Title: Plasma bile acids in Dp16 Down syndrome model and wild-type mice on low-fat or high-fat diet

Dp16 mice carry a duplication of the mouse chromosome 16 segment that corresponds to much of human chromosome 21, modelling Down syndrome. Male and female Dp16 and wild-type mice were fed a low-fat or a 60%-fat diet for 8 weeks from 4 weeks of age, and bile acids in their plasma were measured by targeted reversed-phase LC-MS in negative mode. Bile acids are made from cholesterol in the liver and conjugated to taurine or glycine. Gut bacteria then modify them into secondary forms such as deoxycholic and lithocholic acid. In mice, conjugation is mostly to taurine, and muricholic acids are a rodent-specific family.

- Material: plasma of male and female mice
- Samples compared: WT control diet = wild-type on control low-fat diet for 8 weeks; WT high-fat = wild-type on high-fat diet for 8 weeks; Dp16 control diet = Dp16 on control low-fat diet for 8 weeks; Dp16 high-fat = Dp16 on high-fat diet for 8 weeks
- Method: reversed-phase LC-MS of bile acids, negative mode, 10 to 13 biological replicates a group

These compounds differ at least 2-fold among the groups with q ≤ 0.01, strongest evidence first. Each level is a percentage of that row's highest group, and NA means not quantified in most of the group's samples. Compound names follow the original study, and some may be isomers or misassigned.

metabolite	WT control diet	WT high-fat	Dp16 control diet	Dp16 high-fat
Tauromuricholic acid	<1	<1	2	100
Taurocholic acid	<1	<1	2	100
Lithocholic acid	7	10	12	100
Taurochenodeoxycholic acid	2	2	4	100
Tauroursodeoxycholic acid	2	2	4	100
Muricholic acid	10	2	5	100
Deoxycholic acid	8	10	13	100
Taurodeoxycholic acid	3	6	5	100
Taurolithocholic acid	8	5	4	100
Ursodeoxycholic acid	12	13	13	100

Ten bile acids peak in Dp16 mice on the high-fat diet, and the rise is most striking for taurine conjugates such as tauromuricholic, taurocholic and taurochenodeoxycholic acid, which are only about 1–4% of that level in the other groups. Plasma bile acids vary a great deal between individual mice, and variability here is very high, so a subset of animals may account for much of the group average.